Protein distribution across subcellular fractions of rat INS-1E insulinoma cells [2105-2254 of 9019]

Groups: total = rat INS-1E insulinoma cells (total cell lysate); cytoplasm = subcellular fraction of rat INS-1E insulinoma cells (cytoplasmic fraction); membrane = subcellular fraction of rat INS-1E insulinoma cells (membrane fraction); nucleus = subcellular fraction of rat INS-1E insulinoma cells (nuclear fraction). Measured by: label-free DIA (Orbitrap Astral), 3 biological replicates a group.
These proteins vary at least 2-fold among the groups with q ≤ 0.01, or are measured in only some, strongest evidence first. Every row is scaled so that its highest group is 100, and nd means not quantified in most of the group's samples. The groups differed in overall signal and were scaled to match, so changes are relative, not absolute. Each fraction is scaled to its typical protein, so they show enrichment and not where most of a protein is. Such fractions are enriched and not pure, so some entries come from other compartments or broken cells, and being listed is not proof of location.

- Myocardin related transcription factor B (Mrtfb) [total = 25, cytoplasm = 100, membrane = 3, nucleus = 6]
- Paralemmin A kinase anchor protein (Pakap) [total = 12, cytoplasm = 8, membrane = 6, nucleus = 100]
- CD166 antigen (Alcam) [total = 48, cytoplasm = 3, membrane = 33, nucleus = 100]
- Alpha-parvin (Parva) [total = 52, cytoplasm = 100, membrane = 5, nucleus = 11]
- PTPRF interacting protein alpha 3 (Ppfia3) [total = 32, cytoplasm = 100, membrane = 7, nucleus = 45]
- Peroxiredoxin-6 (Prdx6) [total = 34, cytoplasm = 100, membrane = 4, nucleus = 2]
- Propionate--CoA ligase (Acss2) [total = 35, cytoplasm = 100, membrane = 1, nucleus = <1]
- CWF19-like protein 2 (Cwf19l2) [total = 28, cytoplasm = 5, membrane = 57, nucleus = 100]
- Serine/arginine repetitive matrix 3 (Srrm3) [total = 8, cytoplasm = 4, membrane = 3, nucleus = 100]
- Protein phosphatase inhibitor 2 (Ppp1r2) [total = 25, cytoplasm = 100, membrane = 5, nucleus = 2]
- Sorting nexin-15 (Snx15) [total = 32, cytoplasm = 100, membrane = 6, nucleus = 7]
- Unconventional myosin-Id (Myo1d) [total = 5, cytoplasm = 9, membrane = 8, nucleus = 100]
- Beta-hexosaminidase subunit alpha (Hexa) [total = 49, cytoplasm = 4, membrane = 100, nucleus = 24]
- Secretogranin-3 (Scg3) [total = 19, cytoplasm = 5, membrane = 100, nucleus = 18]
- Myosin heavy chain 14 (Myh14) [total = 41, cytoplasm = 100, membrane = 6, nucleus = 22]
- Lactadherin (Mfge8) [total = 37, cytoplasm = 7, membrane = 45, nucleus = 100]
- Zinc finger protein 446 (Zfp446) [total = 9, cytoplasm = 5, membrane = 7, nucleus = 100]
- ADP-ribosylation factor-binding protein GGA3 (Gga3) [total = 43, cytoplasm = 100, membrane = 6, nucleus = 10]
- Sodium/hydrogen exchanger (Slc9a7) [total = 48, cytoplasm = 6, membrane = 100, nucleus = 33]
- Inhibitor of growth protein (Ing4) [total = 20, cytoplasm = 6, membrane = 37, nucleus = 100]
- Hook microtubule-tethering protein 1 (Hook1) [total = 35, cytoplasm = 100, membrane = 7, nucleus = 14]
- Transcription factor COE3 (Ebf3) [total = 26, cytoplasm = 6, membrane = 49, nucleus = 100]
- Protein fem-1 homolog C (Fem1c) [total = 35, cytoplasm = 100, membrane = 4, nucleus = nd]
- ATP binding cassette subfamily C member 4 (Abcc4) [total = 50, cytoplasm = 4, membrane = 100, nucleus = 89]
- Exocyst complex component 7 (Exoc7) [total = 31, cytoplasm = 100, membrane = 13, nucleus = 7]
- Sad1 and UNC84 domain containing 2 (Sun2) [total = 15, cytoplasm = nd, membrane = 7, nucleus = 100]
- BCLAF1 and THRAP3 family member 3 (Bclaf3) [total = 11, cytoplasm = nd, membrane = 6, nucleus = 100]
- Tetratricopeptide repeat protein 27 (Ltbp1) [total = 33, cytoplasm = 100, membrane = 4, nucleus = 6]
- Synaptotagmin-like protein 4 (Sytl4) [total = 38, cytoplasm = 5, membrane = 89, nucleus = 100]
- 6-phosphofructo-2-kinase/fructose-2,6-bisphosphatase 4 (Pfkfb4) [total = 31, cytoplasm = 100, membrane = 3, nucleus = nd]
- Receptor expression-enhancing protein 5 (Reep5) [total = 56, cytoplasm = 2, membrane = 100, nucleus = 9]
- RAC-alpha serine/threonine-protein kinase (Akt1) [total = 28, cytoplasm = 100, membrane = 4, nucleus = nd]
- Proteasome subunit beta type-4 (Psmb4) [total = 45, cytoplasm = 100, membrane = 10, nucleus = 4]
- Haloacid dehalogenase-like hydrolase domain-containing protein 2 (Hdhd2) [total = 46, cytoplasm = 100, membrane = 14, nucleus = 4]
- Ubiquitin conjugation factor E4 A (Ube4a) [total = 44, cytoplasm = 7, membrane = 100, nucleus = 25]
- Beta-arrestin-1 (Arrb1) [total = 32, cytoplasm = 100, membrane = 14, nucleus = 5]
- Family with sequence similarity 135, member B (Fam135b) [total = 32, cytoplasm = 100, membrane = nd, nucleus = 3]
- Solute carrier family 12 member 9 (Slc12a9) [total = 32, cytoplasm = 6, membrane = 58, nucleus = 100]
- Cyclin-dependent kinase 5 (Cdk5) [total = 30, cytoplasm = 100, membrane = 6, nucleus = 10]
- Transmembrane protein 132A (Tmem132a) [total = 51, cytoplasm = 6, membrane = 100, nucleus = 73]
- Dishevelled segment polarity protein 2 (Dvl2) [total = 30, cytoplasm = 100, membrane = 5, nucleus = 12]
- Tudor domain-containing protein 7 (Tdrd7) [total = 36, cytoplasm = 100, membrane = 6, nucleus = 10]
- Kelch repeat and BTB domain containing 2 (Kbtbd2) [total = 38, cytoplasm = 100, membrane = 5, nucleus = 8]
- CCHC-type zinc finger nucleic acid binding protein (Cnbp) [total = 100, cytoplasm = 51, membrane = 4, nucleus = 41]
- RIKEN cDNA 6430548M08 gene like (6430548M08Rikl) [total = 37, cytoplasm = 100, membrane = 3, nucleus = nd]
- Vacuolar protein sorting-associated protein 4A (Vps4a) [total = 36, cytoplasm = 100, membrane = 6, nucleus = 7]
- Protein phosphatase 3 catalytic subunit alpha (Ppp3ca) [total = 32, cytoplasm = 100, membrane = 7, nucleus = 15]
- Zinc finger protein 263 (Zfp263) [total = 7, cytoplasm = nd, membrane = 5, nucleus = 100]
- Guanine nucleotide-binding protein G(I)/G(S)/G(T) subunit beta-2 (Gnb2) [total = 34, cytoplasm = 4, membrane = 68, nucleus = 100]
- Sad1 and UNC84 domain containing 1 (Get4) [total = 29, cytoplasm = 100, membrane = 7, nucleus = 5]
- dual-specificity kinase (Clk2) [total = 8, cytoplasm = nd, membrane = 4, nucleus = 100]
- Septin-11 (Septin11) [total = 34, cytoplasm = 100, membrane = 5, nucleus = 7]
- Ephexin-1 (Ngef) [total = 43, cytoplasm = 100, membrane = 6, nucleus = 9]
- Structural maintenance of chromosomes protein (Smc3) [total = 25, cytoplasm = 6, membrane = 54, nucleus = 100]
- Elongator complex protein 6 (Elp6) [total = 31, cytoplasm = 100, membrane = 8, nucleus = 5]
- EARP and GARP complex-interacting protein 1 (Eipr1) [total = 31, cytoplasm = 100, membrane = 7, nucleus = 6]
- Replication factor C subunit 1 (Rfc1) [total = 36, cytoplasm = 6, membrane = 100, nucleus = 28]
- Nondiscriminating glutamyl-tRNA synthetase EARS2, mitochondrial (ENSRNOG00000067512) [total = 29, cytoplasm = 6, membrane = 100, nucleus = 14]
- Interleukin enhancer-binding factor 3 (Ilf3) [total = 26, cytoplasm = 5, membrane = 41, nucleus = 100]
- Proteasome subunit alpha type (Psma5) [total = 34, cytoplasm = 100, membrane = 8, nucleus = 4]
- FCH and mu domain containing endocytic adaptor 1 (Fcho1) [total = 15, cytoplasm = 4, membrane = 13, nucleus = 100]
- Importin subunit alpha-6 (Kpna5) [total = 10, cytoplasm = 15, membrane = 6, nucleus = 100]
- Coilin (Coil) [total = 12, cytoplasm = 5, membrane = 15, nucleus = 100]
- Ras homolog family member C (Rhoc) [total = 41, cytoplasm = 100, membrane = 19, nucleus = 7]
- Protein arginine N-methyltransferase 5 (Prmt5) [total = 36, cytoplasm = 100, membrane = 7, nucleus = 8]
- F-box/LRR-repeat protein 16 (Fbxl16) [total = 33, cytoplasm = 100, membrane = 4, nucleus = 8]
- Septin (Septin8) [total = 41, cytoplasm = 100, membrane = 5, nucleus = 7]
- COP1, E3 ubiquitin ligase (Cop1) [total = 6, cytoplasm = 5, membrane = 5, nucleus = 100]
- RNA binding motif protein 19 (Rbm19) [total = 37, cytoplasm = 4, membrane = 83, nucleus = 100]
- Cleavage and polyadenylation specificity factor subunit 3 (Cpsf3) [total = 13, cytoplasm = 5, membrane = 13, nucleus = 100]
- Succinate-semialdehyde dehydrogenase, mitochondrial (Aldh5a1) [total = 70, cytoplasm = 3, membrane = 100, nucleus = 21]
- Mannose-1-phosphate guanylyltransferase regulatory subunit alpha (Gmppa) [total = 34, cytoplasm = 100, membrane = 2, nucleus = 1]
- Deoxyribonuclease TATDN1 (Tatdn1) [total = 22, cytoplasm = 100, membrane = 5, nucleus = nd]
- DExH-box helicase 34 (Dhx34) [total = 11, cytoplasm = 6, membrane = 14, nucleus = 100]
- NADH dehydrogenase [ubiquinone] 1 beta subcomplex subunit 8, mitochondrial (Ndufb8) [total = 4, cytoplasm = nd, membrane = 9, nucleus = 100]
- Guanylate binding protein 7 (Gbp7) [total = 40, cytoplasm = 100, membrane = 4, nucleus = 4]
- 26S proteasome regulatory subunit 4 (Psmc1) [total = 46, cytoplasm = 100, membrane = 24, nucleus = 6]
- Golgin A3 (Golga3) [total = 36, cytoplasm = 100, membrane = 6, nucleus = 97]
- Exocyst complex component 1 (Exoc1) [total = 33, cytoplasm = 100, membrane = 16, nucleus = 7]
- DNA (cytosine-5)-methyltransferase (Dnmt1) [total = 32, cytoplasm = 5, membrane = 100, nucleus = 30]
- SAM domain-containing protein (Scmh1) [total = 7, cytoplasm = nd, membrane = 6, nucleus = 100]
- RNA-binding motif protein, X-linked 2 (Rbmx2) [total = 25, cytoplasm = 5, membrane = 50, nucleus = 100]
- Nucleosome assembly protein 1-like 4 (Nap1l4) [total = 33, cytoplasm = 100, membrane = 6, nucleus = 5]
- PHD finger protein 3 (Phf3) [total = 8, cytoplasm = nd, membrane = 7, nucleus = 100]
- Cullin-4A (Cul4a) [total = 33, cytoplasm = 100, membrane = 6, nucleus = 46]
- Protein kish (Tmem167b) [total = 46, cytoplasm = 3, membrane = 100, nucleus = 31]
- E3 ubiquitin-protein ligase PPP1R11 (Ppp1r11) [total = 20, cytoplasm = 100, membrane = 1, nucleus = 1]
- Ankyrin repeat domain 52 (Ankrd52) [total = 35, cytoplasm = 100, membrane = 6, nucleus = 16]
- Small glutamine-rich tetratricopeptide repeat-containing protein beta (Sgtb) [total = 26, cytoplasm = 100, membrane = 4, nucleus = 2]
- Acidic leucine-rich nuclear phosphoprotein 32 family member E (Anp32e) [total = 35, cytoplasm = 100, membrane = 6, nucleus = 5]
- Exocyst complex component 2 (Exoc2) [total = 30, cytoplasm = 100, membrane = 15, nucleus = 7]
- Sodium/hydrogen exchanger 6 (Slc9a6) [total = 40, cytoplasm = 6, membrane = 100, nucleus = 53]
- Microprocessor complex subunit DGCR8 (Dgcr8) [total = 17, cytoplasm = 5, membrane = 22, nucleus = 100]
- Round spermatid basic protein 1 (Rsbn1) [total = 13, cytoplasm = 5, membrane = 24, nucleus = 100]
- Ethylmalonyl-CoA decarboxylase (Echdc1) [total = 36, cytoplasm = 100, membrane = 7, nucleus = 4]
- KIAA1671 homolog (Kiaa1671) [total = 8, cytoplasm = nd, membrane = 6, nucleus = 100]
- Migration and invasion enhancer 1 (Mien1) [total = 20, cytoplasm = 100, membrane = 4, nucleus = 4]
- Threonylcarbamoyl-AMP synthase (Yrdc) [total = 29, cytoplasm = 100, membrane = 5, nucleus = 6]
- Probable E3 ubiquitin-protein ligase HERC4 (Herc4) [total = 45, cytoplasm = 100, membrane = 5, nucleus = 8]
- EF-hand calcium binding domain 14 (Efcab14) [total = 34, cytoplasm = 6, membrane = 100, nucleus = 11]
- Acyl-protein thioesterase 1 (Lypla1) [total = 44, cytoplasm = 100, membrane = 11, nucleus = 5]
- Outer dynein arm-docking complex subunit 4 (Odad4) [total = 27, cytoplasm = 100, membrane = 4, nucleus = 4]
- Deoxycytidine kinase (Dck) [total = 34, cytoplasm = 100, membrane = 2, nucleus = 3]
- DNA repair protein RAD50 (Rad50) [total = 36, cytoplasm = 6, membrane = 100, nucleus = 47]
- Zinc finger protein 346 (Zfp346) [total = 25, cytoplasm = 5, membrane = 48, nucleus = 100]
- Diphthine--ammonia ligase (Dph6) [total = 37, cytoplasm = 100, membrane = 2, nucleus = 4]
- Elongator complex protein 2 (Elp2) [total = 37, cytoplasm = 100, membrane = 12, nucleus = 7]
- Ubiquitin conjugation factor E4 (Ube4b) [total = 44, cytoplasm = 100, membrane = 13, nucleus = 7]
- FRY like transcription coactivator (Fryl) [total = 26, cytoplasm = 100, membrane = 7, nucleus = 26]
- Ubiquitin-conjugating enzyme E2 G1 (Ube2g1) [total = 22, cytoplasm = 100, membrane = 1, nucleus = 1]
- non-specific serine/threonine protein kinase (Cdc42bpg) [total = 31, cytoplasm = 100, membrane = 8, nucleus = 13]
- Protein-tyrosine kinase 2-beta (Ptk2b) [total = 35, cytoplasm = 100, membrane = 15, nucleus = 7]
- Wings apart-like protein homolog (Wapl) [total = 41, cytoplasm = 7, membrane = 100, nucleus = 35]
- Rab11 family-interacting protein 5 (Rab11fip5) [total = 20, cytoplasm = 5, membrane = 31, nucleus = 100]
- Metal-response element-binding transcription factor 2 (Mtf2) [total = 7, cytoplasm = nd, membrane = 6, nucleus = 100]
- Diaphanous-related formin 2 (Diaph2) [total = 34, cytoplasm = 100, membrane = 7, nucleus = 7]
- Zinc finger FYVE-type containing 19 (Zfyve19) [total = 32, cytoplasm = 100, membrane = 3, nucleus = nd]
- GTP-binding protein Rab-3D (Rab3d) [total = 40, cytoplasm = 4, membrane = 32, nucleus = 100]
- Dolichyl-diphosphooligosaccharide--protein glycosyltransferase subunit 2 (Rpn2) [total = 35, cytoplasm = 1, membrane = 100, nucleus = 35]
- CREB-regulated transcription coactivator 2 (Crtc2) [total = 28, cytoplasm = 100, membrane = 6, nucleus = 13]
- Spermatogenesis-defective protein 39 homolog (Vipas39) [total = 38, cytoplasm = 100, membrane = 8, nucleus = 7]
- Pyridoxine-5'-phosphate oxidase (Pnpo) [total = 31, cytoplasm = 100, membrane = 6, nucleus = nd]
- C-type mannose receptor 2 (Mrc2) [total = 61, cytoplasm = 6, membrane = 100, nucleus = 94]
- Protection of telomeres protein 1 (Pot1) [total = 13, cytoplasm = 19, membrane = 4, nucleus = 100]
- Palladin (Palld) [total = 43, cytoplasm = 100, membrane = 6, nucleus = 7]
- General transcription factor IIIC subunit 3 (Gtf3c3) [total = 26, cytoplasm = 6, membrane = 55, nucleus = 100]
- Pre-mRNA-splicing factor SPF27 (Bcas2) [total = 19, cytoplasm = 4, membrane = 43, nucleus = 100]
- Elongator complex protein 1 (Elp1) [total = 32, cytoplasm = 100, membrane = 15, nucleus = 7]
- Refilin A (Rflna) [total = 9, cytoplasm = 7, membrane = 6, nucleus = 100]
- Nibrin (Nbn) [total = 38, cytoplasm = 5, membrane = 100, nucleus = 48]
- WD repeat-containing protein 37 (Wdr37) [total = 37, cytoplasm = 100, membrane = 13, nucleus = 6]
- Alpha-2-macroglobulin receptor-associated protein (Lrpap1) [total = 62, cytoplasm = 3, membrane = 100, nucleus = 23]
- alpha-1,2-Mannosidase (Edem3) [total = 42, cytoplasm = 5, membrane = 100, nucleus = 28]
- Apical junction component 1 homolog (Ajm1) [total = 6, cytoplasm = 3, membrane = 5, nucleus = 100]
- E3 ubiquitin-protein ligase (Ubr1) [total = 44, cytoplasm = 100, membrane = 7, nucleus = 9]
- Superoxide dismutase [Mn], mitochondrial (Sod2) [total = 64, cytoplasm = 4, membrane = 100, nucleus = 14]
- RB binding protein 6, ubiquitin ligase (Rbbp6) [total = 16, cytoplasm = 4, membrane = 24, nucleus = 100]
- Bridge-like lipid transfer protein family member 3B (Bltp3b) [total = 28, cytoplasm = 100, membrane = 14, nucleus = 5]
- Receptor expression-enhancing protein 6 (Reep6) [total = 68, cytoplasm = 4, membrane = 100, nucleus = 11]
- Mini-chromosome maintenance complex-binding protein (Mcmbp) [total = 54, cytoplasm = 100, membrane = 7, nucleus = 8]
- Pre-mRNA-splicing factor ISY1 homolog (Isy1) [total = 26, cytoplasm = 7, membrane = 60, nucleus = 100]
- Euchromatic histone lysine methyltransferase 2 (Ehmt2) [total = 24, cytoplasm = 7, membrane = 31, nucleus = 100]
- Golgi resident protein GCP60 (Acbd3) [total = 69, cytoplasm = 6, membrane = 100, nucleus = 60]
- Ran GTPase-activating protein 1 (Rangap1) [total = 16, cytoplasm = 24, membrane = 5, nucleus = 100]
- ATP synthase F(0) complex subunit 8 (Mt-atp8) [total = 36, cytoplasm = nd, membrane = 100, nucleus = 4]
- Multivesicular body subunit 12A (Mvb12a) [total = 39, cytoplasm = 100, membrane = 8, nucleus = 5]
- Phosphatidylinositol-3,5-bisphosphate 3-phosphatase MTMR3 (Mtmr3) [total = 34, cytoplasm = 100, membrane = 6, nucleus = 9]
- Actin-binding LIM protein 1 (Ablim1) [total = 14, cytoplasm = 28, membrane = 5, nucleus = 100]
- Ubiquitin-conjugating enzyme E2 D2 (Ube2d2) [total = 67, cytoplasm = 100, membrane = 4, nucleus = 4]
- Noelin (Olfm1) [total = 55, cytoplasm = 7, membrane = 100, nucleus = 71]